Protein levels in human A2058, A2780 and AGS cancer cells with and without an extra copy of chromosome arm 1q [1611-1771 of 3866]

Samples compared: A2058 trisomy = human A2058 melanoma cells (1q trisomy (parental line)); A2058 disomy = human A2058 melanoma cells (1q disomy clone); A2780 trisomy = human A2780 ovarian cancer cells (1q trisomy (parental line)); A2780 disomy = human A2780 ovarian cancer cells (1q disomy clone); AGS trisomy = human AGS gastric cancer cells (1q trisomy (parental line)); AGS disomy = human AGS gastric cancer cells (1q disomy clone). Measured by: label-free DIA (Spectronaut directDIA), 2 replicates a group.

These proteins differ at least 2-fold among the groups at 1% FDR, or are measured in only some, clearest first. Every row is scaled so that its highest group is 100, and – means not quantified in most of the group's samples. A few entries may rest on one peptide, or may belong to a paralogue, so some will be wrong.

  MPP1 – 55 kDa erythrocyte membrane protein; A2058 trisomy = 86, A2058 disomy = 85, A2780 trisomy = 91, A2780 disomy = 100, AGS trisomy = –, AGS disomy = 15
  DNAAF5 – Dynein axonemal assembly factor 5; A2058 trisomy = 86, A2058 disomy = 70, A2780 trisomy = 100, A2780 disomy = 95, AGS trisomy = 42, AGS disomy = 36
  RDX – Radixin; A2058 trisomy = 47, A2058 disomy = 48, A2780 trisomy = 33, A2780 disomy = 36, AGS trisomy = 87, AGS disomy = 100
  SERINC3 – Serine incorporator 3; A2058 trisomy = 58, A2058 disomy = 92, A2780 trisomy = 27, A2780 disomy = 43, AGS trisomy = 100, AGS disomy = 88
  MBTD1 – MBT domain-containing protein 1; A2058 trisomy = 32, A2058 disomy = 21, A2780 trisomy = 100, A2780 disomy = 77, AGS trisomy = 22, AGS disomy = 11
  RIMKLB – Beta-citrylglutamate synthase B; A2058 trisomy = 15, A2058 disomy = 12, A2780 trisomy = 100, A2780 disomy = 71, AGS trisomy = –, AGS disomy = –
  MTHFR – Methylenetetrahydrofolate reductase (NADPH); A2058 trisomy = 52, A2058 disomy = 27, A2780 trisomy = 81, A2780 disomy = 100, AGS trisomy = 77, AGS disomy = 55
  GAS6 – Growth arrest-specific protein 6; A2058 trisomy = 20, A2058 disomy = 100, A2780 trisomy = –, A2780 disomy = –, AGS trisomy = 69, AGS disomy = 79
  RNF167 – E3 ubiquitin-protein ligase RNF167; A2058 trisomy = 61, A2058 disomy = 100, A2780 trisomy = 40, A2780 disomy = 44, AGS trisomy = 24, AGS disomy = 22
  TMX4 – Thioredoxin-related transmembrane protein 4; A2058 trisomy = 100, A2058 disomy = 71, A2780 trisomy = 32, A2780 disomy = 17, AGS trisomy = 30, AGS disomy = 28
  ANKRD9 – Ankyrin repeat domain-containing protein 9; A2058 trisomy = 100, A2058 disomy = 29, A2780 trisomy = –, A2780 disomy = 16, AGS trisomy = 32, AGS disomy = –
  CDC42EP1 – Cdc42 effector protein 1; A2058 trisomy = 100, A2058 disomy = 100, A2780 trisomy = 44, A2780 disomy = 35, AGS trisomy = 65, AGS disomy = 73
  TUT1 – Speckle targeted PIP5K1A-regulated poly(A) polymerase; A2058 trisomy = 47, A2058 disomy = 62, A2780 trisomy = 97, A2780 disomy = 100, AGS trisomy = 28, AGS disomy = 34
  GYS1 – Glycogen [starch] synthase, muscle; A2058 trisomy = 52, A2058 disomy = 34, A2780 trisomy = 75, A2780 disomy = 74, AGS trisomy = 95, AGS disomy = 100
  CEBPA – CCAAT/enhancer-binding protein alpha; A2058 trisomy = –, A2058 disomy = –, A2780 trisomy = 22, A2780 disomy = 22, AGS trisomy = 100, AGS disomy = 66
  NHERF1 – Na(+)/H(+) exchange regulatory cofactor NHE-RF1; A2058 trisomy = 48, A2058 disomy = 38, A2780 trisomy = 58, A2780 disomy = 97, AGS trisomy = 64, AGS disomy = 100
  SEPTIN6 – Septin-6; A2058 trisomy = 100, A2058 disomy = 43, A2780 trisomy = 87, A2780 disomy = 94, AGS trisomy = –, AGS disomy = 20
  ENSA – Alpha-endosulfine; A2058 trisomy = 73, A2058 disomy = 31, A2780 trisomy = 100, A2780 disomy = 70, AGS trisomy = 85, AGS disomy = 58
  ALX4 – Homeobox protein aristaless-like 4; A2058 trisomy = 19, A2058 disomy = –, A2780 trisomy = 10, A2780 disomy = 100, AGS trisomy = –, AGS disomy = 24
  TIMELESS – Protein timeless homolog; A2058 trisomy = 51, A2058 disomy = 46, A2780 trisomy = 100, A2780 disomy = 83, AGS trisomy = 46, AGS disomy = 37
  MSI2 – RNA-binding protein Musashi homolog 2; A2058 trisomy = 100, A2058 disomy = 55, A2780 trisomy = 33, A2780 disomy = 31, AGS trisomy = 68, AGS disomy = 72
  ABCD1 – ATP-binding cassette sub-family D member 1; A2058 trisomy = 84, A2058 disomy = 100, A2780 trisomy = 35, A2780 disomy = 43, AGS trisomy = 33, AGS disomy = 34
  PDLIM7 – PDZ and LIM domain protein 7; A2058 trisomy = 36, A2058 disomy = 59, A2780 trisomy = 49, A2780 disomy = 52, AGS trisomy = 68, AGS disomy = 100
  ALDH16A1 – Aldehyde dehydrogenase family 16 member A1; A2058 trisomy = 40, A2058 disomy = 43, A2780 trisomy = 36, A2780 disomy = 39, AGS trisomy = 100, AGS disomy = 78
  NEK3 – Serine/threonine-protein kinase Nek3; A2058 trisomy = 28, A2058 disomy = 22, A2780 trisomy = 100, A2780 disomy = 95, AGS trisomy = 18, AGS disomy = 32
  CDC37L1 – Hsp90 co-chaperone Cdc37-like 1; A2058 trisomy = 44, A2058 disomy = 55, A2780 trisomy = 26, A2780 disomy = 34, AGS trisomy = 100, AGS disomy = 94
  PPM1B – Protein phosphatase 1B; A2058 trisomy = 46, A2058 disomy = 35, A2780 trisomy = 83, A2780 disomy = 100, AGS trisomy = 63, AGS disomy = 63
  MDM2 – E3 ubiquitin-protein ligase Mdm2; A2058 trisomy = 9, A2058 disomy = –, A2780 trisomy = 11, A2780 disomy = 20, AGS trisomy = 65, AGS disomy = 100
  SCNM1 – Sodium channel modifier 1; A2058 trisomy = 44, A2058 disomy = 20, A2780 trisomy = 58, A2780 disomy = 41, AGS trisomy = 100, AGS disomy = 61
  NAV2 – Neuron navigator 2; A2058 trisomy = 27, A2058 disomy = 14, A2780 trisomy = –, A2780 disomy = –, AGS trisomy = 100, AGS disomy = 49
  APOE – Apolipoprotein E; A2058 trisomy = 59, A2058 disomy = 66, A2780 trisomy = 89, A2780 disomy = 100, AGS trisomy = 37, AGS disomy = 41
  MTSS2 – Protein MTSS 2; A2058 trisomy = 100, A2058 disomy = 42, A2780 trisomy = 53, A2780 disomy = 49, AGS trisomy = 27, AGS disomy = 34
  CECR2 – Chromatin remodeling regulator CECR2; A2058 trisomy = 9, A2058 disomy = –, A2780 trisomy = 88, A2780 disomy = 74, AGS trisomy = 75, AGS disomy = 100
  PSIP1 – PC4 and SFRS1-interacting protein; A2058 trisomy = 48, A2058 disomy = 39, A2780 trisomy = 100, A2780 disomy = 78, AGS trisomy = 25, AGS disomy = 29
  POGLUT1 – Protein O-glucosyltransferase 1; A2058 trisomy = 85, A2058 disomy = 100, A2780 trisomy = 82, A2780 disomy = 65, AGS trisomy = 31, AGS disomy = 39
  UCHL3 – Ubiquitin carboxyl-terminal hydrolase isozyme L3; A2058 trisomy = 30, A2058 disomy = 39, A2780 trisomy = 28, A2780 disomy = 29, AGS trisomy = 69, AGS disomy = 100
  TBC1D4 – TBC1 domain family member 4; A2058 trisomy = 76, A2058 disomy = 48, A2780 trisomy = 34, A2780 disomy = 36, AGS trisomy = 100, AGS disomy = 79
  GCLC – Glutamate--cysteine ligase catalytic subunit; A2058 trisomy = 70, A2058 disomy = 100, A2780 trisomy = 38, A2780 disomy = 39, AGS trisomy = 74, AGS disomy = 83
  KHDRBS3 – KH domain-containing, RNA-binding, signal transduction-associated protein 3; A2058 trisomy = 100, A2058 disomy = 29, A2780 trisomy = –, A2780 disomy = –, AGS trisomy = –, AGS disomy = 11
  SLFN5 – Schlafen family member 5; A2058 trisomy = 71, A2058 disomy = 100, A2780 trisomy = 37, A2780 disomy = –, AGS trisomy = 33, AGS disomy = 19
  CAMK2G – Calcium/calmodulin-dependent protein kinase type II subunit gamma; A2058 trisomy = 52, A2058 disomy = 81, A2780 trisomy = 37, A2780 disomy = 38, AGS trisomy = 86, AGS disomy = 100
  TNNC1 – Troponin C, slow skeletal and cardiac muscles; A2058 trisomy = 16, A2058 disomy = –, A2780 trisomy = 62, A2780 disomy = 74, AGS trisomy = 30, AGS disomy = 100
  ATL3 – Atlastin-3; A2058 trisomy = 66, A2058 disomy = 100, A2780 trisomy = 31, A2780 disomy = 32, AGS trisomy = 83, AGS disomy = 93
  SH3BP4 – SH3 domain-binding protein 4; A2058 trisomy = 53, A2058 disomy = 72, A2780 trisomy = 18, A2780 disomy = 34, AGS trisomy = 100, AGS disomy = 92
  SMO – Protein smoothened; A2058 trisomy = 41, A2058 disomy = 10, A2780 trisomy = 100, A2780 disomy = 60, AGS trisomy = –, AGS disomy = 13
  ECE2 – Endothelin-converting enzyme 2; A2058 trisomy = 34, A2058 disomy = 51, A2780 trisomy = 100, A2780 disomy = 97, AGS trisomy = 44, AGS disomy = 46
  CKAP2L – Cytoskeleton-associated protein 2-like; A2058 trisomy = 22, A2058 disomy = 100, A2780 trisomy = 26, A2780 disomy = 11, AGS trisomy = 22, AGS disomy = 19
  STOM – Stomatin; A2058 trisomy = 45, A2058 disomy = 29, A2780 trisomy = 93, A2780 disomy = 100, AGS trisomy = 18, AGS disomy = 16
  TBKBP1 – TANK-binding kinase 1-binding protein 1; A2058 trisomy = 18, A2058 disomy = 12, A2780 trisomy = 100, A2780 disomy = 81, AGS trisomy = –, AGS disomy = 11
  ARHGAP28 – Rho GTPase-activating protein 28; A2058 trisomy = 22, A2058 disomy = 55, A2780 trisomy = 100, A2780 disomy = 41, AGS trisomy = –, AGS disomy = 75
  MAP1S – Microtubule-associated protein 1S; A2058 trisomy = 39, A2058 disomy = 50, A2780 trisomy = 47, A2780 disomy = 60, AGS trisomy = 91, AGS disomy = 100
  GNAI3 – Guanine nucleotide-binding protein G(i) subunit alpha-3; A2058 trisomy = 65, A2058 disomy = 88, A2780 trisomy = 37, A2780 disomy = 41, AGS trisomy = 85, AGS disomy = 100
  XPR1 – Solute carrier family 53 member 1; A2058 trisomy = 53, A2058 disomy = 37, A2780 trisomy = 100, A2780 disomy = 75, AGS trisomy = 43, AGS disomy = 28
  MCRIP2 – MAPK regulated corepressor interacting protein 2; A2058 trisomy = 75, A2058 disomy = 41, A2780 trisomy = 82, A2780 disomy = 100, AGS trisomy = 31, AGS disomy = 29
  SLC17A5 – Sialin; A2058 trisomy = 41, A2058 disomy = 28, A2780 trisomy = 34, A2780 disomy = 58, AGS trisomy = 100, AGS disomy = 79
  STXBP6 – Syntaxin-binding protein 6; A2058 trisomy = 16, A2058 disomy = 84, A2780 trisomy = 64, A2780 disomy = 100, AGS trisomy = 36, AGS disomy = 57
  DHRS4 – Dehydrogenase/reductase SDR family member 4; A2058 trisomy = 36, A2058 disomy = 39, A2780 trisomy = 77, A2780 disomy = 100, AGS trisomy = 67, AGS disomy = 50
  PTRH2 – Peptidyl-tRNA hydrolase 2, mitochondrial; A2058 trisomy = 62, A2058 disomy = 100, A2780 trisomy = 45, A2780 disomy = 46, AGS trisomy = 33, AGS disomy = 40
  CBX6 – Chromobox protein homolog 6; A2058 trisomy = 62, A2058 disomy = 64, A2780 trisomy = 100, A2780 disomy = 76, AGS trisomy = 21, AGS disomy = –
  PITPNC1 – Cytoplasmic phosphatidylinositol transfer protein 1; A2058 trisomy = 71, A2058 disomy = 100, A2780 trisomy = 66, A2780 disomy = 81, AGS trisomy = 32, AGS disomy = 29
  RAB27A – Ras-related protein Rab-27A; A2058 trisomy = 91, A2058 disomy = 100, A2780 trisomy = 30, A2780 disomy = 23, AGS trisomy = 39, AGS disomy = 27
  PCLAF – PCNA-associated factor; A2058 trisomy = 41, A2058 disomy = 35, A2780 trisomy = 54, A2780 disomy = 46, AGS trisomy = 100, AGS disomy = 83
  MITF – Microphthalmia-associated transcription factor; A2058 trisomy = 100, A2058 disomy = 18, A2780 trisomy = 13, A2780 disomy = 16, AGS trisomy = 18, AGS disomy = 20
  RSF1 – Remodeling and spacing factor 1; A2058 trisomy = 35, A2058 disomy = 36, A2780 trisomy = 91, A2780 disomy = 100, AGS trisomy = 39, AGS disomy = 40
  KLHL22 – Kelch-like protein 22; A2058 trisomy = 78, A2058 disomy = 45, A2780 trisomy = 89, A2780 disomy = 100, AGS trisomy = 31, AGS disomy = 33
  DHRS2 – Dehydrogenase/reductase SDR family member 2, mitochondrial; A2058 trisomy = 36, A2058 disomy = 100, A2780 trisomy = 27, A2780 disomy = 37, AGS trisomy = 49, AGS disomy = 91
  TEX2 – Testis-expressed protein 2; A2058 trisomy = 63, A2058 disomy = 55, A2780 trisomy = 100, A2780 disomy = 74, AGS trisomy = 25, AGS disomy = 35
  MYL9 – Myosin regulatory light polypeptide 9; A2058 trisomy = 56, A2058 disomy = 65, A2780 trisomy = 35, A2780 disomy = 34, AGS trisomy = 100, AGS disomy = 94
  ACTN2 – Alpha-actinin-2; A2058 trisomy = 32, A2058 disomy = 45, A2780 trisomy = 14, A2780 disomy = 17, AGS trisomy = 69, AGS disomy = 100
  CCDC186 – Coiled-coil domain-containing protein 186; A2058 trisomy = 35, A2058 disomy = 40, A2780 trisomy = 24, A2780 disomy = 27, AGS trisomy = 95, AGS disomy = 100
  UTP23 – rRNA-processing protein UTP23 homolog; A2058 trisomy = 80, A2058 disomy = 100, A2780 trisomy = 66, A2780 disomy = 86, AGS trisomy = 28, AGS disomy = 33
  MGAT4B – Alpha-1,3-mannosyl-glycoprotein 4-beta-N-acetylglucosaminyltransferase B; A2058 trisomy = 84, A2058 disomy = 100, A2780 trisomy = 51, A2780 disomy = 18, AGS trisomy = 99, AGS disomy = 97
  NENF – Neudesin; A2058 trisomy = 75, A2058 disomy = 38, A2780 trisomy = 61, A2780 disomy = 53, AGS trisomy = 100, AGS disomy = 78
  CFI – Complement factor I; A2058 trisomy = 54, A2058 disomy = 100, A2780 trisomy = 10, A2780 disomy = 31, AGS trisomy = 63, AGS disomy = 78
  ITSN1 – Intersectin-1; A2058 trisomy = 52, A2058 disomy = 38, A2780 trisomy = 54, A2780 disomy = 54, AGS trisomy = 95, AGS disomy = 100
  OTUD5 – OTU domain-containing protein 5; A2058 trisomy = 37, A2058 disomy = 27, A2780 trisomy = 68, A2780 disomy = 65, AGS trisomy = 94, AGS disomy = 100
  SUGP2 – SURP and G-patch domain-containing protein 2; A2058 trisomy = 51, A2058 disomy = 41, A2780 trisomy = 89, A2780 disomy = 100, AGS trisomy = 34, AGS disomy = 42
  MEX3A – RNA-binding protein MEX3A; A2058 trisomy = 27, A2058 disomy = 17, A2780 trisomy = 100, A2780 disomy = 16, AGS trisomy = –, AGS disomy = –
  ATP1A1 – Sodium/potassium-transporting ATPase subunit alpha-1; A2058 trisomy = 100, A2058 disomy = 66, A2780 trisomy = 38, A2780 disomy = 34, AGS trisomy = 70, AGS disomy = 84
  OSM – Oncostatin-M; A2058 trisomy = 100, A2058 disomy = 69, A2780 trisomy = 72, A2780 disomy = 90, AGS trisomy = 33, AGS disomy = 27
  ARRB2 – Beta-arrestin-2; A2058 trisomy = 100, A2058 disomy = 63, A2780 trisomy = 72, A2780 disomy = 71, AGS trisomy = 30, AGS disomy = 27
  AHCY – Adenosylhomocysteinase; A2058 trisomy = 52, A2058 disomy = 38, A2780 trisomy = 91, A2780 disomy = 92, AGS trisomy = 88, AGS disomy = 100
  ABCC4 – ATP-binding cassette sub-family C member 4; A2058 trisomy = 32, A2058 disomy = 34, A2780 trisomy = 53, A2780 disomy = 37, AGS trisomy = 94, AGS disomy = 100
  CCN2 – CCN family member 2; A2058 trisomy = 39, A2058 disomy = 79, A2780 trisomy = 24, A2780 disomy = 12, AGS trisomy = 100, AGS disomy = 93
  TUBB6 – Tubulin beta-6 chain; A2058 trisomy = 33, A2058 disomy = 34, A2780 trisomy = 29, A2780 disomy = 38, AGS trisomy = 95, AGS disomy = 100
  XYLB – Xylulose kinase; A2058 trisomy = 100, A2058 disomy = 49, A2780 trisomy = 34, A2780 disomy = 21, AGS trisomy = 28, AGS disomy = 22
  PMAIP1 – Phorbol-12-myristate-13-acetate-induced protein 1; A2058 trisomy = 50, A2058 disomy = 100, A2780 trisomy = –, A2780 disomy = 20, AGS trisomy = 51, AGS disomy = 66
  CSTF2T – Cleavage stimulation factor subunit 2 tau variant; A2058 trisomy = 47, A2058 disomy = 38, A2780 trisomy = 98, A2780 disomy = 100, AGS trisomy = 76, AGS disomy = 73
  ALDH4A1 – Delta-1-pyrroline-5-carboxylate dehydrogenase, mitochondrial; A2058 trisomy = 37, A2058 disomy = 37, A2780 trisomy = 40, A2780 disomy = 52, AGS trisomy = 90, AGS disomy = 100
  LRATD2 – Protein LRATD2; A2058 trisomy = 81, A2058 disomy = 100, A2780 trisomy = 20, A2780 disomy = 21, AGS trisomy = 52, AGS disomy = 44
  FLVCR1 – Choline/ethanolamine transporter FLVCR1; A2058 trisomy = 53, A2058 disomy = 33, A2780 trisomy = 100, A2780 disomy = 54, AGS trisomy = 88, AGS disomy = 46
  TIMM10B – Mitochondrial import inner membrane translocase subunit Tim10 B; A2058 trisomy = 75, A2058 disomy = 100, A2780 trisomy = 34, A2780 disomy = 44, AGS trisomy = 21, AGS disomy = 30
  IGBP1 – Immunoglobulin-binding protein 1; A2058 trisomy = 52, A2058 disomy = 65, A2780 trisomy = 39, A2780 disomy = 46, AGS trisomy = 87, AGS disomy = 100
  METTL5 – rRNA N(6)-adenosine-methyltransferase METTL5; A2058 trisomy = 34, A2058 disomy = 36, A2780 trisomy = 68, A2780 disomy = 56, AGS trisomy = 100, AGS disomy = 83
  TCP11L1 – T-complex protein 11-like protein 1; A2058 trisomy = 53, A2058 disomy = 58, A2780 trisomy = 85, A2780 disomy = 100, AGS trisomy = 30, AGS disomy = 35
  WASHC5 – WASH complex subunit 5; A2058 trisomy = 93, A2058 disomy = 100, A2780 trisomy = 77, A2780 disomy = 87, AGS trisomy = 43, AGS disomy = 37
  SLC7A1 – High affinity cationic amino acid transporter 1; A2058 trisomy = 65, A2058 disomy = 100, A2780 trisomy = 38, A2780 disomy = 43, AGS trisomy = 31, AGS disomy = 44
  NLGN1 – Neuroligin-1; A2058 trisomy = 46, A2058 disomy = 15, A2780 trisomy = 100, A2780 disomy = 41, AGS trisomy = –, AGS disomy = –
  CHST14 – Carbohydrate sulfotransferase 14; A2058 trisomy = 57, A2058 disomy = 72, A2780 trisomy = 88, A2780 disomy = 100, AGS trisomy = 37, AGS disomy = 35
  TGFB1 – Transforming growth factor beta-1 proprotein; A2058 trisomy = 36, A2058 disomy = 38, A2780 trisomy = 56, A2780 disomy = 100, AGS trisomy = 35, AGS disomy = 31
  NRP2 – Neuropilin-2; A2058 trisomy = 100, A2058 disomy = 72, A2780 trisomy = 21, A2780 disomy = 13, AGS trisomy = 14, AGS disomy = 15
  SELENOO – Protein adenylyltransferase SelO, mitochondrial; A2058 trisomy = 100, A2058 disomy = 93, A2780 trisomy = 35, A2780 disomy = 36, AGS trisomy = 65, AGS disomy = 70
  SPAG1 – Sperm-associated antigen 1; A2058 trisomy = 94, A2058 disomy = 100, A2780 trisomy = 33, A2780 disomy = 74, AGS trisomy = 36, AGS disomy = 55
  ZNF22 – Zinc finger protein 22; A2058 trisomy = 64, A2058 disomy = 100, A2780 trisomy = 13, A2780 disomy = 43, AGS trisomy = 80, AGS disomy = 77
  ARL2 – ADP-ribosylation factor-like protein 2; A2058 trisomy = 50, A2058 disomy = 38, A2780 trisomy = 100, A2780 disomy = 98, AGS trisomy = 49, AGS disomy = 39
  NUDT2 – Bis(5'-nucleosyl)-tetraphosphatase [asymmetrical]; A2058 trisomy = 62, A2058 disomy = 79, A2780 trisomy = 79, A2780 disomy = 100, AGS trisomy = 33, AGS disomy = 33
  LRP1 – Prolow-density lipoprotein receptor-related protein 1; A2058 trisomy = 31, A2058 disomy = 49, A2780 trisomy = 79, A2780 disomy = 54, AGS trisomy = 79, AGS disomy = 100
  ANK2 – Ankyrin-2; A2058 trisomy = 55, A2058 disomy = 33, A2780 trisomy = 90, A2780 disomy = 100, AGS trisomy = 51, AGS disomy = 21
  SLC30A7 – Zinc transporter 7; A2058 trisomy = 53, A2058 disomy = 100, A2780 trisomy = 31, A2780 disomy = 47, AGS trisomy = 51, AGS disomy = 51
  P4HB – Protein disulfide-isomerase; A2058 trisomy = 37, A2058 disomy = 43, A2780 trisomy = 54, A2780 disomy = 59, AGS trisomy = 93, AGS disomy = 100
  GRHL2 – Grainyhead-like protein 2 homolog; A2058 trisomy = –, A2058 disomy = 14, A2780 trisomy = 71, A2780 disomy = 55, AGS trisomy = 82, AGS disomy = 100
  FMC1 – Protein FMC1 homolog; A2058 trisomy = 100, A2058 disomy = 100, A2780 trisomy = 53, A2780 disomy = 60, AGS trisomy = 29, AGS disomy = 29
  MYO1B – Unconventional myosin-Ib; A2058 trisomy = 65, A2058 disomy = 83, A2780 trisomy = 22, A2780 disomy = 17, AGS trisomy = 100, AGS disomy = 72
  SH2D4A – SH2 domain-containing protein 4A; A2058 trisomy = 18, A2058 disomy = 46, A2780 trisomy = 89, A2780 disomy = 100, AGS trisomy = 48, AGS disomy = 50
  FLII – Protein flightless-1 homolog; A2058 trisomy = 76, A2058 disomy = 74, A2780 trisomy = 40, A2780 disomy = 42, AGS trisomy = 100, AGS disomy = 93
  SPAST – Spastin; A2058 trisomy = 49, A2058 disomy = 38, A2780 trisomy = 100, A2780 disomy = 89, AGS trisomy = 49, AGS disomy = 46
  SPAG7 – Sperm-associated antigen 7; A2058 trisomy = 60, A2058 disomy = 43, A2780 trisomy = 100, A2780 disomy = 94, AGS trisomy = 46, AGS disomy = 38
  RMDN3 – Regulator of microtubule dynamics protein 3; A2058 trisomy = 76, A2058 disomy = 84, A2780 trisomy = 100, A2780 disomy = 86, AGS trisomy = 32, AGS disomy = 38
  KATNAL1 – Katanin p60 ATPase-containing subunit A-like 1; A2058 trisomy = 90, A2058 disomy = 100, A2780 trisomy = 25, A2780 disomy = 39, AGS trisomy = 39, AGS disomy = 49
  DPP3 – Dipeptidyl peptidase 3; A2058 trisomy = 37, A2058 disomy = 40, A2780 trisomy = 45, A2780 disomy = 58, AGS trisomy = 100, AGS disomy = 99
  SPRYD4 – SPRY domain-containing protein 4; A2058 trisomy = 100, A2058 disomy = 94, A2780 trisomy = 34, A2780 disomy = 43, AGS trisomy = 57, AGS disomy = 57
  AKR1C2 – Aldo-keto reductase family 1 member C2; A2058 trisomy = 21, A2058 disomy = 100, A2780 trisomy = 30, A2780 disomy = 21, AGS trisomy = 24, AGS disomy = 29
  SLC25A29 – Mitochondrial basic amino acids transporter; A2058 trisomy = 65, A2058 disomy = 18, A2780 trisomy = 61, A2780 disomy = 100, AGS trisomy = 70, AGS disomy = 87
  PCBP4 – Poly(rC)-binding protein 4; A2058 trisomy = 58, A2058 disomy = 38, A2780 trisomy = 19, A2780 disomy = 21, AGS trisomy = 67, AGS disomy = 100
  TMEM87B – Transmembrane protein 87B; A2058 trisomy = 50, A2058 disomy = 100, A2780 trisomy = 20, A2780 disomy = 26, AGS trisomy = 84, AGS disomy = 65
  UCK1 – Uridine-cytidine kinase 1; A2058 trisomy = 100, A2058 disomy = 57, A2780 trisomy = 70, A2780 disomy = 63, AGS trisomy = 38, AGS disomy = 24
  TSEN54 – tRNA-splicing endonuclease subunit Sen54; A2058 trisomy = 60, A2058 disomy = 45, A2780 trisomy = 100, A2780 disomy = 90, AGS trisomy = 43, AGS disomy = 33
  EIF4ENIF1 – Eukaryotic translation initiation factor 4E transporter; A2058 trisomy = 48, A2058 disomy = 31, A2780 trisomy = 100, A2780 disomy = 85, AGS trisomy = 49, AGS disomy = 47
  SPPL2A – Signal peptide peptidase-like 2A; A2058 trisomy = 55, A2058 disomy = 81, A2780 trisomy = 31, A2780 disomy = 30, AGS trisomy = 100, AGS disomy = 83
  TUSC1 – Tumor suppressor candidate gene 1 protein; A2058 trisomy = 88, A2058 disomy = 100, A2780 trisomy = 21, A2780 disomy = –, AGS trisomy = 15, AGS disomy = 18
  RNF2 – E3 ubiquitin-protein ligase RING2; A2058 trisomy = 47, A2058 disomy = 40, A2780 trisomy = 100, A2780 disomy = 83, AGS trisomy = 36, AGS disomy = 33
  MAP4K3 – Mitogen-activated protein kinase kinase kinase kinase 3; A2058 trisomy = 37, A2058 disomy = 31, A2780 trisomy = 91, A2780 disomy = 100, AGS trisomy = 55, AGS disomy = 43
  HYI – Putative hydroxypyruvate isomerase; A2058 trisomy = 87, A2058 disomy = 100, A2780 trisomy = 26, A2780 disomy = 25, AGS trisomy = 67, AGS disomy = 59
  LZTFL1 – Leucine zipper transcription factor-like protein 1; A2058 trisomy = 67, A2058 disomy = 76, A2780 trisomy = 77, A2780 disomy = 100, AGS trisomy = 36, AGS disomy = 39
  GGT3P/GGT1 – Putative glutathione hydrolase 3 proenzyme; A2058 trisomy = –, A2058 disomy = –, A2780 trisomy = 40, A2780 disomy = 100, AGS trisomy = –, AGS disomy = 14
  LRP4 – Low-density lipoprotein receptor-related protein 4; A2058 trisomy = 13, A2058 disomy = –, A2780 trisomy = 100, A2780 disomy = 71, AGS trisomy = –, AGS disomy = –
  SULT2B1 – Sulfotransferase 2B1; A2058 trisomy = 21, A2058 disomy = 48, A2780 trisomy = 36, A2780 disomy = 37, AGS trisomy = 100, AGS disomy = 82
  DST – Dystonin; A2058 trisomy = 100, A2058 disomy = 90, A2780 trisomy = 31, A2780 disomy = 69, AGS trisomy = 49, AGS disomy = 40
  VARS1 – Valine--tRNA ligase; A2058 trisomy = 92, A2058 disomy = 100, A2780 trisomy = 43, A2780 disomy = 41, AGS trisomy = 41, AGS disomy = 40
  PDIA3 – Protein disulfide-isomerase A3; A2058 trisomy = 40, A2058 disomy = 39, A2780 trisomy = 40, A2780 disomy = 40, AGS trisomy = 100, AGS disomy = 88
  QDPR – Dihydropteridine reductase; A2058 trisomy = 100, A2058 disomy = 65, A2780 trisomy = 36, A2780 disomy = 36, AGS trisomy = 75, AGS disomy = 90
  CPTP – Ceramide-1-phosphate transfer protein; A2058 trisomy = 74, A2058 disomy = 71, A2780 trisomy = 30, A2780 disomy = 32, AGS trisomy = 100, AGS disomy = 93
  SIX1 – Homeobox protein SIX1; A2058 trisomy = 19, A2058 disomy = 16, A2780 trisomy = 100, A2780 disomy = 89, AGS trisomy = –, AGS disomy = 11
  GMIP – GEM-interacting protein; A2058 trisomy = 47, A2058 disomy = 44, A2780 trisomy = 16, A2780 disomy = 27, AGS trisomy = 100, AGS disomy = 78
  CLCN6 – H(+)/Cl(-) exchange transporter 6; A2058 trisomy = 68, A2058 disomy = 59, A2780 trisomy = 91, A2780 disomy = 100, AGS trisomy = 21, AGS disomy = 36
  DHTKD1 – 2-oxoadipate dehydrogenase complex component E1; A2058 trisomy = 100, A2058 disomy = 71, A2780 trisomy = 82, A2780 disomy = 77, AGS trisomy = 32, AGS disomy = 36
  SPTLC1 – Serine palmitoyltransferase 1; A2058 trisomy = 30, A2058 disomy = 56, A2780 trisomy = 39, A2780 disomy = 35, AGS trisomy = 80, AGS disomy = 100
  MTRR – Methionine synthase reductase; A2058 trisomy = 80, A2058 disomy = 100, A2780 trisomy = 32, A2780 disomy = 44, AGS trisomy = 36, AGS disomy = 44
  DYNLT3 – Dynein light chain Tctex-type 3; A2058 trisomy = 100, A2058 disomy = 71, A2780 trisomy = 20, A2780 disomy = –, AGS trisomy = 67, AGS disomy = 55
  EGLN1 – Egl nine homolog 1; A2058 trisomy = 83, A2058 disomy = 37, A2780 trisomy = 48, A2780 disomy = 35, AGS trisomy = 100, AGS disomy = 59
  NMRAL1 – NmrA-like family domain-containing protein 1; A2058 trisomy = 38, A2058 disomy = 38, A2780 trisomy = 97, A2780 disomy = 100, AGS trisomy = 59, AGS disomy = 60
  SMS – Spermine synthase; A2058 trisomy = 100, A2058 disomy = 79, A2780 trisomy = 32, A2780 disomy = 32, AGS trisomy = 61, AGS disomy = 61
  EPHA4 – Ephrin type-A receptor 4; A2058 trisomy = 100, A2058 disomy = 12, A2780 trisomy = –, A2780 disomy = 14, AGS trisomy = 93, AGS disomy = 82
  SYNJ2 – Synaptojanin-2; A2058 trisomy = 44, A2058 disomy = 98, A2780 trisomy = 36, A2780 disomy = 85, AGS trisomy = 89, AGS disomy = 100
  UGT8 – 2-hydroxyacylsphingosine 1-beta-galactosyltransferase; A2058 trisomy = 99, A2058 disomy = 100, A2780 trisomy = 15, A2780 disomy = 26, AGS trisomy = 69, AGS disomy = 60
  MACROD1 – ADP-ribose glycohydrolase MACROD1; A2058 trisomy = 100, A2058 disomy = 87, A2780 trisomy = 54, A2780 disomy = 40, AGS trisomy = 28, AGS disomy = 37
  ZZZ3 – ZZ-type zinc finger-containing protein 3; A2058 trisomy = 95, A2058 disomy = 73, A2780 trisomy = 100, A2780 disomy = 77, AGS trisomy = 54, AGS disomy = 24
  RAB11FIP5 – Rab11 family-interacting protein 5; A2058 trisomy = 32, A2058 disomy = 59, A2780 trisomy = 27, A2780 disomy = 33, AGS trisomy = 100, AGS disomy = 99
  AP3S2 – AP-3 complex subunit sigma-2; A2058 trisomy = 60, A2058 disomy = 33, A2780 trisomy = 89, A2780 disomy = 100, AGS trisomy = 40, AGS disomy = 31
  USP6NL – USP6 N-terminal-like protein; A2058 trisomy = 52, A2058 disomy = 50, A2780 trisomy = 24, A2780 disomy = 27, AGS trisomy = 100, AGS disomy = 95
  GSTP1 – Glutathione S-transferase P; A2058 trisomy = 56, A2058 disomy = 47, A2780 trisomy = 38, A2780 disomy = 36, AGS trisomy = 94, AGS disomy = 100